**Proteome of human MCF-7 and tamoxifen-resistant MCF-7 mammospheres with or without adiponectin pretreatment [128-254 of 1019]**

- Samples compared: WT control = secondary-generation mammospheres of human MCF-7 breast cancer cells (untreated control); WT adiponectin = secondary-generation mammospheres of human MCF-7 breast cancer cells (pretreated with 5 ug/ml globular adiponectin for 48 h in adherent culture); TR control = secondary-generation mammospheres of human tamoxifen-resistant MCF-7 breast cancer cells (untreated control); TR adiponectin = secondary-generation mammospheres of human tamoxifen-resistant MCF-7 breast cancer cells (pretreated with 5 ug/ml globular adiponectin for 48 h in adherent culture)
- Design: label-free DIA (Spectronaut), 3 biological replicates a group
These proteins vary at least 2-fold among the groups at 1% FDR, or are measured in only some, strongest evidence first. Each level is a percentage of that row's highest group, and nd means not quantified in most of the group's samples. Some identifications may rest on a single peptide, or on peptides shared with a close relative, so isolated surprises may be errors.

Gene	Accession	Protein	WT control	WT adiponectin	TR control	TR adiponectin
UBE2S	Q16763	Ubiquitin-conjugating enzyme E2 S	12	14	78	100
TIMM8A	O60220	Mitochondrial import inner membrane translocase subunit Tim8 A	27	26	97	100
FHL2	Q14192	Four and a half LIM domains protein 2	17	19	100	73
SLC26A2	P50443	Sulfate transporter	100	88	24	26
HMGB3	O15347	High mobility group protein B3	5	7	20	100
NPDC1	Q9NQX5	Neural proliferation differentiation and control protein 1	100	98	16	11
NRCAM	Q92823	Neuronal cell adhesion molecule	100	90	22	20
ISG15	P05161	Ubiquitin-like protein ISG15	100	98	29	23
SEC31B	Q9NQW1	Protein transport protein Sec31B	78	100	3	8
DIAPH2	O60879	Protein diaphanous homolog 2	17	18	100	97
RND3	P61587	Rho-related GTP-binding protein RhoE	7	5	100	70
PRPF40B	Q6NWY9	Pre-mRNA-processing factor 40 homolog B	100	96	9	23
PPAN	Q9NQ55	Suppressor of SWI4 1 homolog	6	14	100	36
ARID5B	Q14865	AT-rich interactive domain-containing protein 5B	16	11	87	100
NASP	P49321	Nuclear autoantigenic sperm protein	36	28	100	99
POU2F1	P14859	POU domain, class 2, transcription factor 1	13	8	100	86
PRKAR2B	P31323	cAMP-dependent protein kinase type II-beta regulatory subunit	96	100	24	25
OPLAH	O14841	5-oxoprolinase	100	96	30	30
TMA7	Q9Y2S6	Translation machinery-associated protein 7	22	12	100	94
ACSL4	O60488	Long-chain-fatty-acid--CoA ligase 4	6	100	2	5
SLC39A6	Q13433	Zinc transporter ZIP6	98	100	23	26
CLMN	Q96JQ2	Calmin	98	100	30	32
S100A6	P06703	Protein S100-A6	95	100	28	31
GALC	P54803	Galactocerebrosidase	100	95	9	7
LPIN3	Q9BQK8	Phosphatidate phosphatase LPIN3	100	96	27	26
GFRA1	P56159	GDNF family receptor alpha-1	100	92	23	26
ARVCF	O00192	Splicing regulator ARVCF	100	95	24	26
UGCG	Q16739	Ceramide glucosyltransferase	5	9	21	100
ACAD10	Q6JQN1	Acyl-CoA dehydrogenase family member 10	7	14	40	100
C8orf33	Q9H7E9	UPF0488 protein C8orf33	33	25	100	100
SGSM3	Q96HU1	Small G protein signaling modulator 3	81	100	21	32
RNF13	O43567	E3 ubiquitin-protein ligase RNF13	6	100	39	12
NUDCD3	Q8IVD9	NudC domain-containing protein 3	100	96	28	27
SERPINB9	P50453	Serpin B9	21	27	97	100
PITPNM1	O00562	Membrane-associated phosphatidylinositol transfer protein 1	100	92	16	27
TIMM21	Q9BVV7	Mitochondrial import inner membrane translocase subunit Tim21	5	19	88	100
ANKMY2	Q8IV38	Ankyrin repeat and MYND domain-containing protein 2	90	100	22	25
CTU1	Q7Z7A3	Cytoplasmic tRNA 2-thiolation protein 1	21	16	97	100
PIGW	Q7Z7B1	Glucosaminyl-phosphatidylinositol-acyltransferase PIGW	7	10	100	58
GLMP	Q8WWB7	Glycosylated lysosomal membrane protein	90	100	13	4
ZFYVE1	Q9HBF4	Zinc finger FYVE domain-containing protein 1	100	96	28	27
NKRF	A0A8I5KX72	NF-kappa-B-repressing factor	20	28	93	100
ACSS3	Q9H6R3	Acyl-CoA synthetase short-chain family member 3, mitochondrial	17	22	100	92
BLVRA	P53004	Biliverdin reductase A	95	100	30	30
SYNPO2	H0Y9Y3	Synaptopodin-2	100	54	11	14
LRCH4	O75427	Leucine-rich repeat and calponin homology domain-containing protein 4	95	100	27	27
GDI1	P31150	Rab GDP dissociation inhibitor alpha	100	100	29	30
ANO8	Q9HCE9	Anoctamin-8	100	84	5	8
EGFL7	Q9UHF1	Epidermal growth factor-like protein 7	22	14	77	100
CFAP36	Q96G28	Cilia- and flagella-associated protein 36	100	90	12	4
DPY19L1	A0A1B0GW05	Probable C-mannosyltransferase DPY19L1	92	100	30	32
SLC12A2	P55011	Solute carrier family 12 member 2	29	25	88	100
IRS1	P35568	Insulin receptor substrate 1	23	28	100	98
ECI2	O75521	Enoyl-CoA delta isomerase 2	91	100	30	31
TMEM120B	A0PK00	Transmembrane protein 120B	100	96	16	11
PNPLA8	Q9NP80	Calcium-independent phospholipase A2-gamma	100	97	21	22
PDLIM5	Q96HC4	PDZ and LIM domain protein 5	100	94	28	29
SOX9	P48436	Transcription factor SOX-9	18	16	86	100
RAB20	Q9NX57	Ras-related protein Rab-20	22	17	88	100
HMGCS2	P54868	Hydroxymethylglutaryl-CoA synthase, mitochondrial	83	100	30	32
TRIM36	D6RAU9	E3 ubiquitin-protein ligase TRIM36	93	100	23	11
CPE	P16870	Carboxypeptidase E	100	83	44	31
IRS2	Q9Y4H2	Insulin receptor substrate 2	100	78	17	29
DEGS2	Q6QHC5	Sphingolipid delta(4)-desaturase/C4-monooxygenase DES2	99	100	25	22
GCNT1	Q02742	Beta-1,3-galactosyl-O-glycosyl-glycoprotein beta-1,6-N-acetylglucosaminyltransferase	16	19	100	95
DNM1	Q05193	Dynamin-1	98	100	15	19
PKMYT1	Q99640	Membrane-associated tyrosine- and threonine-specific cdc2-inhibitory kinase	7	9	100	80
CA8	P35219	Carbonic anhydrase-related protein	100	97	23	26
SQLE	Q14534	Squalene monooxygenase	12	17	100	77
TOMM34	Q15785	Mitochondrial import receptor subunit TOM34	35	32	100	88
FITM2	Q8N6M3	Acyl-coenzyme A diphosphatase FITM2	9	31	86	100
PGLYRP2	Q96PD5	N-acetylmuramoyl-L-alanine amidase	100	68	19	9
GPHN	Q9NQX3	Gephyrin	99	100	32	29
PTK6	Q13882	Protein-tyrosine kinase 6	71	100	14	30
SLC9A7	Q96T83	Sodium/hydrogen exchanger 7	31	7	75	100
MTHFD1L	Q6UB35	Monofunctional C1-tetrahydrofolate synthase, mitochondrial	35	39	100	97
NAALADL2	Q58DX5	Inactive N-acetylated-alpha-linked acidic dipeptidase-like protein 2	100	97	18	36
PRMT6	Q96LA8	Protein arginine N-methyltransferase 6	19	20	90	100
MACF1	E9PLY5	Microtubule-actin cross-linking factor 1, isoforms 6/7	100	87	29	32
RCN1	Q15293	Reticulocalbin-1	39	35	100	95
PHF1	E9PQT8	PHD finger protein 1	90	100	52	13
GRWD1	Q9BQ67	Glutamate-rich WD repeat-containing protein 1	33	26	100	82
SH2D4A	Q9H788	SH2 domain-containing protein 4A	5	11	41	100
CMC4	P56277	Cx9C motif-containing protein 4	97	100	28	24
CLASP1	Q7Z460	CLIP-associating protein 1	5	17	100	73
GLIPR2	Q9H4G4	Golgi-associated plant pathogenesis-related protein 1	19	11	100	100
POMP	Q9Y244	Proteasome maturation protein	100	97	6	14
DUS3L	Q96G46	tRNA-dihydrouridine(47) synthase [NAD(P)(+)]-like	23	31	95	100
ASPH	Q12797	Aspartyl/asparaginyl beta-hydroxylase	32	24	100	84
CLDN3	O15551	Claudin-3	93	100	33	37
PAPSS2	O95340	Bifunctional 3'-phosphoadenosine 5'-phosphosulfate synthase 2	34	38	100	84
CYB5R1	Q9UHQ9	NADH-cytochrome b5 reductase 1	89	100	39	38
ADGRG6	Q86SQ4	Adhesion G-protein coupled receptor G6	31	20	81	100
BAIAP2L1	Q9UHR4	BAR/IMD domain-containing adapter protein 2-like 1	100	95	39	38
SMAGP	Q0VAQ4	Small cell adhesion glycoprotein	22	10	100	83
HIRIP3	Q9BW71	HIRA-interacting protein 3	80	100	39	30
TM7SF2	O76062	Delta(14)-sterol reductase TM7SF2	100	100	34	38
HLCS	P50747	Biotin--protein ligase	23	8	53	100
BAG1	Q99933	BAG family molecular chaperone regulator 1	85	100	31	29
VPS50	Q96JG6	Syndetin	92	100	24	32
OPTN	Q96CV9	Optineurin	90	100	20	25
GK/GK3	P32189	Glycerol kinase	15	19	99	100
METAP2	F8VQZ7	Methionine aminopeptidase 2	24	33	100	94
SLC25A24	Q6NUK1	Mitochondrial adenyl nucleotide antiporter SLC25A24	100	100	40	36
NSF	P46459	Vesicle-fusing ATPase	100	97	42	39
LLGL1	Q15334	Lethal(2) giant larvae protein homolog 1	100	83	26	15
ZNF512	Q96ME7	Zinc finger protein 512	97	100	26	26
ACOT2	P49753	Acyl-coenzyme A thioesterase 2, mitochondrial	100	82	19	21
L1RE1	Q9UN81	LINE-1 retrotransposable element ORF1 protein	100	89	33	35
CD320	Q9NPF0	CD320 antigen	81	100	21	35
UHRF1	Q96T88	E3 ubiquitin-protein ligase UHRF1	41	34	100	92
FAS	P25445	Tumor necrosis factor receptor superfamily member 6	13	27	80	100
SH3PXD2B	A1X283	SH3 and PX domain-containing protein 2B	98	100	26	35
DSCC1	Q9BVC3	Sister chromatid cohesion protein DCC1	31	31	100	88
RAI2	Q9Y5P3	Retinoic acid-induced protein 2	96	100	16	9
VANGL1	Q8TAA9	Vang-like protein 1	100	93	44	40
DCAF16	Q9NXF7	DDB1- and CUL4-associated factor 16	9	8	100	75
NRF1	Q16656	Nuclear respiratory factor 1	7	51	39	100
IFIH1	Q9BYX4	Interferon-induced helicase C domain-containing protein 1	47	60	13	100
PLEKHS1	Q5SXH7	Pleckstrin homology domain-containing family S member 1	13	14	100	87
CEP170B	Q9Y4F5	Centrosomal protein of 170 kDa protein B	100	97	40	37
WDR4	P57081	tRNA (guanine-N(7)-)-methyltransferase non-catalytic subunit WDR4	38	34	99	100
YBX2	Q9Y2T7	Y-box-binding protein 2	100	96	35	38
CASP9	P55211	Caspase-9	76	100	31	38
L1CAM	P32004	Neural cell adhesion molecule L1	21	20	100	85
ACADVL	P49748	Very long-chain specific acyl-CoA dehydrogenase, mitochondrial	100	97	44	37
STOM	P27105	Stomatin	100	97	31	34